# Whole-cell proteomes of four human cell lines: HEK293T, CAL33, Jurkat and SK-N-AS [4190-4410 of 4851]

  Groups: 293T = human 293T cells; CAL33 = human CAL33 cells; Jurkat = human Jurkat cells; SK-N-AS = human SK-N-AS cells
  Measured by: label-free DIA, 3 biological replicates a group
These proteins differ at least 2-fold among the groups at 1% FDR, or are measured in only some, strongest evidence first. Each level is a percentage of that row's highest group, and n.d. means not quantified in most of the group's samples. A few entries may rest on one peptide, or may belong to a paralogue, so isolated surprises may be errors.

| Gene | Name | 293T | CAL33 | Jurkat | SK-N-AS |
| --- | --- | --- | --- | --- | --- |
| RCOR1 | REST corepressor 1 | 48 | 60 | 100 | 48 |
| LRRFIP2 | Leucine-rich repeat flightless-interacting protein 2 | 57 | 89 | 100 | 44 |
| TMED9 | Transmembrane emp24 domain-containing protein 9 | 71 | 48 | 50 | 100 |
| DOCK4 | Dedicator of cytokinesis protein 4 | 100 | 64 | 41 | 44 |
| REST | RE1-silencing transcription factor | 23 | 88 | 100 | 39 |
| NUS1 | Dehydrodolichyl diphosphate synthase complex subunit NUS1 | 100 | 29 | 52 | 45 |
| GTF2H1 | General transcription factor IIH subunit 1 | 47 | 70 | 80 | 100 |
| RPP30 | Ribonuclease P protein subunit p30 | 100 | 46 | 76 | 55 |
| TGFB1I1 | Transforming growth factor beta-1-induced transcript 1 protein | 23 | 42 | n.d. | 100 |
| MKRN3 | E3 ubiquitin-protein ligase makorin-3 | 100 | 43 | 66 | 23 |
| MT-CO2 | Cytochrome c oxidase subunit 2 | 76 | 100 | 62 | 43 |
| CWF19L1 | CWF19-like protein 1 | 100 | 49 | 92 | 74 |
| PANK1 | Pantothenate kinase 1 | 100 | 40 | 42 | 48 |
| KCTD18 | BTB/POZ domain-containing protein KCTD18 | 26 | 100 | 63 | 38 |
| TRA2A | Transformer-2 protein homolog alpha | 100 | 66 | 46 | 81 |
| RMDN1 | Regulator of microtubule dynamics protein 1 | 46 | 100 | 61 | 86 |
| ALG8 | Dolichyl pyrophosphate Glc1Man9GlcNAc2 alpha-1,3-glucosyltransferase | 100 | 39 | 99 | 36 |
| BCLAF3 | BCLAF1 and THRAP3 family member 3 | 24 | 100 | 64 | 50 |
| SLC38A7 | Sodium-coupled neutral amino acid transporter 7 | 46 | 56 | 25 | 100 |
| NPHP4 | Nephrocystin-4 | 46 | 65 | 100 | 28 |
| PPCDC | Phosphopantothenoylcysteine decarboxylase | 100 | 41 | 44 | 47 |
| MYO19 | Unconventional myosin-XIX | 49 | 70 | 45 | 100 |
| ZDHHC20 | Palmitoyltransferase ZDHHC20 | 31 | 100 | 60 | 36 |
| NUMBL | Numb-like protein | 84 | 79 | 26 | 100 |
| SMCR8 | Guanine nucleotide exchange protein SMCR8 | 100 | 23 | 70 | 99 |
| SLC7A6 | Y+L amino acid transporter 2 | 100 | 87 | 75 | 35 |
| NF1 | Neurofibromin | 100 | 96 | 67 | 49 |
| USF2 | Upstream stimulatory factor 2 | 44 | 71 | 100 | 44 |
| GPRASP3 | G protein-coupled receptor associated sorting protein 3 | 36 | 30 | 62 | 100 |
| BCAT2 | Branched-chain-amino-acid aminotransferase, mitochondrial | 50 | 69 | 100 | 59 |
| SAMHD1 | Deoxynucleoside triphosphate triphosphohydrolase SAMHD1 | 100 | 92 | 45 | 48 |
| TMEM65 | Transmembrane protein 65 | 64 | 96 | 45 | 100 |
| HELZ2 | 3'-5' exoribonuclease HELZ2 | 31 | 100 | n.d. | 41 |
| MT-CO3 | Cytochrome c oxidase subunit 3 | 77 | 100 | 76 | 39 |
| RAB23 | Ras-related protein Rab-23 | 63 | 63 | 45 | 100 |
| MALT1 | Mucosa-associated lymphoid tissue lymphoma translocation protein 1 | 49 | 100 | 44 | 37 |
| CCDC6 | Coiled-coil domain-containing protein 6 | 86 | 100 | 49 | 84 |
| MRPL18 | Large ribosomal subunit protein uL18m | 84 | 100 | 44 | 66 |
| RICTOR | Rapamycin-insensitive companion of mTOR | 50 | 100 | 83 | 46 |
| MSL3 | MSL complex subunit 3 | 67 | 35 | 100 | 58 |
| NDUFAF6 | NADH dehydrogenase (ubiquinone) complex I, assembly factor 6 | 39 | 100 | 79 | 68 |
| SMARCD3 | SWI/SNF-related matrix-associated actin-dependent regulator of chromatin subfamily D member 3 | 32 | n.d. | 47 | 100 |
| DGCR2 | Integral membrane protein DGCR2/IDD | 86 | 100 | 30 | 51 |
| SLBP | Histone RNA hairpin-binding protein | 53 | 96 | 100 | 47 |
| GRPEL2 | GrpE protein homolog 2, mitochondrial | 86 | 39 | 53 | 100 |
| ALX4 | Homeobox protein aristaless-like 4 | 100 | 28 | n.d. | n.d. |
| ZNF16 | Zinc finger protein 16 | 29 | 79 | 46 | 100 |
| PDE12 | 2',5'-phosphodiesterase 12 | 100 | 52 | 91 | 50 |
| PSMC3IP | Homologous-pairing protein 2 homolog | 43 | 41 | 100 | 53 |
| SYT1 | Synaptotagmin-1 | 18 | n.d. | n.d. | 100 |
| TRMT11 | tRNA (guanine(10)-N(2))-methyltransferase TRMT11 | 100 | 86 | 44 | 48 |
| TMEM179B | Transmembrane protein 179B | 68 | 61 | 100 | 38 |
| PEX16 | Peroxisomal membrane protein PEX16 | 38 | 64 | 75 | 100 |
| ERO1B | ERO1-like protein beta | 100 | 40 | 42 | 38 |
| ANKRD13A | Ankyrin repeat domain-containing protein 13A | 47 | 100 | 92 | 58 |
| SLC33A1 | Acetyl-coenzyme A transporter 1 | 60 | 100 | 44 | 80 |
| FAM234B | Protein FAM234B | 86 | 35 | 100 | 46 |
| ZHX3 | Zinc fingers and homeoboxes protein 3 | 80 | 96 | 100 | 38 |
| LRRC58 | Leucine-rich repeat-containing protein 58 | 61 | 70 | 100 | 28 |
| SLC19A1 | Reduced folate transporter | 100 | 38 | 72 | 78 |
| TMCO6 | Transmembrane and coiled-coil domain-containing protein 6 | 36 | 64 | 100 | 86 |
| AVL9 | Late secretory pathway protein AVL9 homolog | 50 | 93 | 75 | 100 |
| CTU1 | Cytoplasmic tRNA 2-thiolation protein 1 | 100 | 57 | 41 | 65 |
| REL | Proto-oncogene c-Rel | 52 | 77 | 100 | 40 |
| AFMID | Kynurenine formamidase | n.d. | 25 | n.d. | 100 |
| JTB | Protein JTB | 41 | 100 | 55 | 89 |
| TAGLN | Transgelin | n.d. | 32 | n.d. | 100 |
| TMEM106B | Transmembrane protein 106B | 45 | 100 | 94 | 93 |
| GALK2 | N-acetylgalactosamine kinase | 40 | 67 | 100 | 70 |
| C9orf40 | Uncharacterized protein C9orf40 | 100 | 47 | 81 | 44 |
| SLC25A17 | Peroxisomal membrane protein PMP34 | 97 | 99 | 100 | 44 |
| MTO1 | 5-taurinomethyluridine-[tRNA] synthase subunit MTO1, mitochondrial | 65 | 100 | 48 | 34 |
| ZFYVE21 | Zinc finger FYVE domain-containing protein 21 | 42 | 100 | 56 | 41 |
| TENM3 | Teneurin-3 | 36 | 25 | 45 | 100 |
| CNOT7 | CCR4-NOT transcription complex subunit 7 | 47 | 59 | 86 | 100 |
| RSRC2 | Arginine/serine-rich coiled-coil protein 2 | 70 | 45 | 100 | 58 |
| TATDN1 | Deoxyribonuclease TATDN1 | 54 | 68 | 50 | 100 |
| ZNF483 | Zinc finger protein 483 | 100 | 39 | n.d. | 25 |
| MTSS2 | Protein MTSS 2 | 37 | 100 | 95 | 48 |
| GET1 | Guided entry of tail-anchored proteins factor 1 | 100 | 31 | 75 | 31 |
| NDUFS7 | NADH dehydrogenase [ubiquinone] iron-sulfur protein 7, mitochondrial | 81 | 78 | 47 | 100 |
| POTEJ | POTE ankyrin domain family member J | 49 | 100 | 69 | 90 |
| MT-CYB | Cytochrome b | 59 | 84 | 44 | 100 |
| TADA2A | Transcriptional adapter 2-alpha | 100 | 35 | 68 | 38 |
| ZSWIM8 | Zinc finger SWIM domain-containing protein 8 | 73 | 73 | 41 | 100 |
| ZBED1 | E3 SUMO-protein ligase ZBED1 | 85 | 51 | 100 | 46 |
| AMDHD2 | N-acetylglucosamine-6-phosphate deacetylase | 39 | 80 | 100 | 98 |
| ARGLU1 | Arginine and glutamate-rich protein 1 | 44 | 78 | 100 | 75 |
| MRPL21 | Large ribosomal subunit protein bL21m | 80 | 100 | 46 | 83 |
| COG4 | Conserved oligomeric Golgi complex subunit 4 | 59 | 85 | 50 | 100 |
| UBE2A | Ubiquitin-conjugating enzyme E2 A | 100 | 70 | 76 | 46 |
| CLN5 | Bis(monoacylglycero)phosphate synthase CLN5 | 100 | 66 | 44 | 30 |
| TMEM132A | Transmembrane protein 132A | 24 | 100 | 30 | 29 |
| RABL2A/RABL2B | Rab-like protein 2A | 52 | 38 | 100 | 52 |
| BAD | Bcl2-associated agonist of cell death | 37 | 100 | 66 | 55 |
| NR1H2 | Oxysterols receptor LXR-beta | 32 | 100 | 29 | 62 |
| PALMD | Palmdelphin | n.d. | 100 | n.d. | 32 |
| METTL5 | rRNA N(6)-adenosine-methyltransferase METTL5 | 61 | 41 | 100 | 53 |
| ARL15 | ADP-ribosylation factor-like protein 15 | 100 | 32 | 37 | 36 |
| PRKACA | cAMP-dependent protein kinase catalytic subunit alpha | 58 | 46 | 100 | 67 |
| ITPRIPL1 | Inositol 1,4,5-trisphosphate receptor-interacting protein-like 1 | 100 | n.d. | 53 | 37 |
| BDH1 | D-beta-hydroxybutyrate dehydrogenase, mitochondrial | 25 | 100 | 81 | 34 |
| NKTR | NK-tumor recognition protein | 100 | 50 | 72 | 60 |
| SELENOF | Selenoprotein F | 49 | 54 | 55 | 100 |
| TP53I11 | Tumor protein p53-inducible protein 11 | 47 | 55 | 100 | 85 |
| GNB1L | Guanine nucleotide-binding protein subunit beta-like protein 1 | 100 | 46 | 75 | 48 |
| BRWD1 | Bromodomain and WD repeat-containing protein 1 | 57 | 97 | 100 | 46 |
| A0A3B3ITR4 | Krev interaction trapped protein 1 | 56 | 100 | 40 | 89 |
| HMBS | Porphobilinogen deaminase | 100 | 48 | 69 | 54 |
| PHACTR4 | Phosphatase and actin regulator 4 | 100 | 83 | 46 | 60 |
| TNFRSF10B | Tumor necrosis factor receptor superfamily member 10B | 34 | 36 | 38 | 100 |
| MRM2 | rRNA methyltransferase 2, mitochondrial | 100 | 100 | 29 | 95 |
| MAML1 | Mastermind-like protein 1 | 100 | 75 | 82 | 46 |
| SUMO2 | Small ubiquitin-related modifier 2 | 100 | 50 | 73 | 95 |
| DGKH | Diacylglycerol kinase eta | 39 | 100 | 67 | 72 |
| ARHGAP44 | Rho GTPase-activating protein 44 | 100 | n.d. | 30 | n.d. |
| CD274 | Programmed cell death 1 ligand 1 | n.d. | 27 | 37 | 100 |
| FBXL19 | F-box/LRR-repeat protein 19 | 100 | 45 | 74 | 71 |
| ANGPTL4 | Angiopoietin-related protein 4 | n.d. | 28 | n.d. | 100 |
| TGFBRAP1 | Transforming growth factor-beta receptor-associated protein 1 | 58 | 61 | 100 | 38 |
| POLR3E | DNA-directed RNA polymerase III subunit RPC5 | 100 | 53 | 56 | 49 |
| FAM193A | Protein FAM193A | 100 | 55 | 40 | 71 |
| PNO1 | RNA-binding protein PNO1 | 100 | 71 | 99 | 48 |
| NOLC1 | Nucleolar and coiled-body phosphoprotein 1 | 75 | 47 | 100 | 52 |
| DIAPH2 | Protein diaphanous homolog 2 | 60 | 50 | 100 | 69 |
| COPRS | Coordinator of PRMT5 and differentiation stimulator | 100 | 58 | 51 | 48 |
| SUB1 | Activated RNA polymerase II transcriptional coactivator p15 | 41 | 51 | 100 | 55 |
| TPX2 | Targeting protein for Xklp2 | 63 | 69 | 100 | 46 |
| ABCC5 | ATP-binding cassette sub-family C member 5 | 39 | 100 | 39 | 36 |
| DHRS11 | Dehydrogenase/reductase SDR family member 11 | 89 | 51 | 40 | 100 |
| ARHGAP26 | Rho GTPase-activating protein 26 | 37 | n.d. | 100 | 50 |
| RBM26 | RNA-binding protein 26 | 100 | 52 | 77 | 49 |
| CAMK1D | Calcium/calmodulin-dependent protein kinase type 1D | 54 | 34 | 100 | 40 |
| UBE2I | SUMO-conjugating enzyme UBC9 | 48 | 100 | 88 | 57 |
| DNLZ | DNL-type zinc finger protein | 56 | 91 | 47 | 100 |
| TMEM50A | Transmembrane protein 50A | 37 | 38 | 52 | 100 |
| CMC2 | COX assembly mitochondrial protein 2 homolog | 83 | 66 | 100 | 48 |
| FBXW9 | F-box/WD repeat-containing protein 9 | 52 | 46 | 100 | 37 |
| CHCHD4 | Mitochondrial intermembrane space import and assembly protein 40 | 85 | 27 | 100 | 42 |
| DROSHA | Ribonuclease 3 | 100 | 47 | 93 | 73 |
| USP53 | Ubiquitin carboxyl-terminal hydrolase 53 | 92 | 100 | n.d. | 35 |
| TIFA | TRAF-interacting protein with FHA domain-containing protein A | 33 | 100 | 66 | 39 |
| ELMOD2 | ELMO domain-containing protein 2 | 69 | 55 | 49 | 100 |
| PACRGL | PACRG-like protein | 100 | 27 | n.d. | 82 |
| FLYWCH2 | FLYWCH family member 2 | 83 | 100 | 76 | 45 |
| TMEM104 | Transmembrane protein 104 | 46 | 100 | 74 | 54 |
| ZMIZ2 | Zinc finger MIZ domain-containing protein 2 | 57 | 100 | 70 | 35 |
| STOML1 | Stomatin-like protein 1 | 50 | 38 | 27 | 100 |
| DIP2A | Disco-interacting protein 2 homolog A | 100 | 91 | 41 | 73 |
| PPTC7 | Protein phosphatase PTC7 homolog | 44 | 100 | 72 | 83 |
| CCDC86 | Coiled-coil domain-containing protein 86 | 90 | 66 | 100 | 42 |
| TMEM231 | Transmembrane protein 231 | 31 | n.d. | 76 | 100 |
| ERCC6 | DNA excision repair protein ERCC-6 | 86 | 100 | 37 | 48 |
| UBR2 | E3 ubiquitin-protein ligase UBR2 | 51 | 100 | 73 | 50 |
| ARL6 | ADP-ribosylation factor-like protein 6 | 79 | 47 | 76 | 100 |
| CLK1 | Dual specificity protein kinase CLK1 | 56 | 40 | 100 | 31 |
| SLC38A1 | Sodium-coupled neutral amino acid symporter 1 | 45 | 85 | 66 | 100 |
| MYDGF | Myeloid-derived growth factor | 47 | 51 | 44 | 100 |
| CISD1 | CDGSH iron-sulfur domain-containing protein 1 | 68 | 45 | 100 | 59 |
| EBP | 3-beta-hydroxysteroid-Delta(8),Delta(7)-isomerase | 57 | 94 | 100 | 45 |
| C2CD3 | C2 domain-containing protein 3 | 53 | 44 | 100 | 32 |
| PATZ1 | POZ-, AT hook-, and zinc finger-containing protein 1 | 96 | 40 | 100 | 75 |
| AKIRIN2 | Akirin-2 | 100 | 62 | 48 | 48 |
| CIRBP | Cold-inducible RNA-binding protein | 100 | 47 | 95 | 98 |
| MRFAP1 | MORF4 family-associated protein 1 | 100 | 61 | 51 | 45 |
| DPM3 | Dolichol-phosphate mannosyltransferase subunit 3 | 62 | 49 | 79 | 100 |
| ASB3 | Ankyrin repeat and SOCS box protein 3 | 90 | 37 | 100 | 47 |
| CXXC1 | CXXC-type zinc finger protein 1 | 81 | 44 | 100 | 76 |
| PDK2 | [Pyruvate dehydrogenase (acetyl-transferring)] kinase isozyme 2, mitochondrial | 100 | 47 | 51 | 69 |
| COX19 | Cytochrome c oxidase assembly protein COX19 | 61 | 30 | 100 | 31 |
| NHEJ1 | Non-homologous end-joining factor 1 | 100 | 50 | 80 | 57 |
| TRAPPC1 | Trafficking protein particle complex subunit 1 | 73 | 46 | 100 | 58 |
| TMOD2 | Tropomodulin-2 | 27 | 97 | 40 | 100 |
| ZFTRAF1 | Zinc finger TRAF-type-containing protein 1 | 39 | 73 | 52 | 100 |
| TUT4 | Terminal uridylyltransferase 4 | 100 | 45 | 62 | 47 |
| ANKRD39 | Ankyrin repeat domain-containing protein 39 | 100 | 44 | 96 | 39 |
| PRKAB2 | 5'-AMP-activated protein kinase subunit beta-2 | 100 | 67 | 35 | 63 |
| DTWD1 | tRNA-uridine aminocarboxypropyltransferase 1 | 49 | 30 | 100 | 78 |
| CEP95 | Centrosomal protein of 95 kDa | 69 | 28 | 100 | 47 |
| MCL1 | Induced myeloid leukemia cell differentiation protein Mcl-1 | 100 | 92 | 41 | 82 |
| TRAM1 | Translocating chain-associated membrane protein 1 | 45 | 100 | 49 | 62 |
| THAP11 | THAP domain-containing protein 11 | 63 | 48 | 100 | 68 |
| MRPL51 | Large ribosomal subunit protein mL51 | 74 | 100 | 43 | 59 |
| RPGRIP1L | Protein fantom | 100 | 27 | 39 | 33 |
| DHDDS | Dehydrodolichyl diphosphate synthase complex subunit DHDDS | 100 | 50 | 29 | 55 |
| BANP | Protein BANP | 67 | 56 | 100 | 42 |
| HSPA13 | Heat shock 70 kDa protein 13 | 60 | 47 | 82 | 100 |
| IFT20 | Intraflagellar transport protein 20 homolog | 100 | 91 | 54 | 49 |
| ARL14EP | ARL14 effector protein | 100 | 45 | 50 | 70 |
| CGAS | Cyclic GMP-AMP synthase | 40 | 100 | 34 | 47 |
| CENPT | Centromere protein T | 100 | 59 | 91 | 44 |
| CYB5R4 | Cytochrome b5 reductase 4 | 72 | 45 | 100 | 76 |
| NDUFA4 | Cytochrome c oxidase subunit NDUFA4 | 68 | 100 | 69 | 46 |
| RBMS2 | RNA-binding motif, single-stranded-interacting protein 2 | 45 | 100 | 39 | 46 |
| TTN | Titin | 78 | 70 | 100 | 42 |
| WDR83 | WD repeat domain-containing protein 83 | 51 | 67 | 100 | 47 |
| NAXD | ATP-dependent (S)-NAD(P)H-hydrate dehydratase | 43 | 89 | 100 | 97 |
| SGF29 | SAGA-associated factor 29 | 100 | 57 | 79 | 45 |
| GMEB1 | Glucocorticoid modulatory element-binding protein 1 | 100 | 43 | 90 | 55 |
| LRATD2 | Protein LRATD2 | 100 | 44 | 36 | 27 |
| BMP2K | BMP-2-inducible protein kinase | 57 | 43 | 100 | 59 |
| TMEM59 | Transmembrane protein 59 | 48 | 52 | 36 | 100 |
| CALM1/CALM2/CALM3 | Calmodulin-1 | 48 | 84 | 51 | 100 |
| FAM117A | Protein FAM117A | 100 | 30 | 100 | 66 |
| USP54 | Ubiquitin carboxyl-terminal hydrolase 54 | 100 | 59 | 40 | 64 |
| PRXL2C | Peroxiredoxin-like 2C | 48 | 100 | 35 | 33 |
| TDP2 | Tyrosyl-DNA phosphodiesterase 2 | 68 | 43 | 100 | 57 |
| SLC25A33 | Solute carrier family 25 member 33 | 76 | 46 | 100 | 51 |
| AP3M2 | AP-3 complex subunit mu-2 | 45 | 58 | 59 | 100 |
| TFAM | Transcription factor A, mitochondrial | 100 | 51 | 50 | 49 |
| PACC1 | Proton-activated chloride channel | 60 | 39 | 77 | 100 |
| KDELR3 | ER lumen protein-retaining receptor 3 | 100 | 92 | n.d. | 26 |
| B3GLCT | Beta-1,3-glucosyltransferase | 100 | 40 | 68 | 81 |
| MAD2L1 | Mitotic spindle assembly checkpoint protein MAD2A | 100 | 46 | 84 | 93 |
| STK38 | Serine/threonine-protein kinase 38 | 59 | 100 | 58 | 48 |
| TBL1X | F-box-like/WD repeat-containing protein TBL1X | 100 | n.d. | 30 | 35 |
| R3HCC1L | Coiled-coil domain-containing protein R3HCC1L | 100 | 45 | 59 | 49 |
| PRPS2 | Ribose-phosphate pyrophosphokinase 2 | 60 | 46 | 100 | 49 |
| MRPL48 | Large ribosomal subunit protein mL48 | 100 | 88 | 50 | 65 |
| BSCL2 | Seipin | 39 | 100 | 90 | 99 |
| PLPP2 | Phospholipid phosphatase 2 | n.d. | 100 | n.d. | 30 |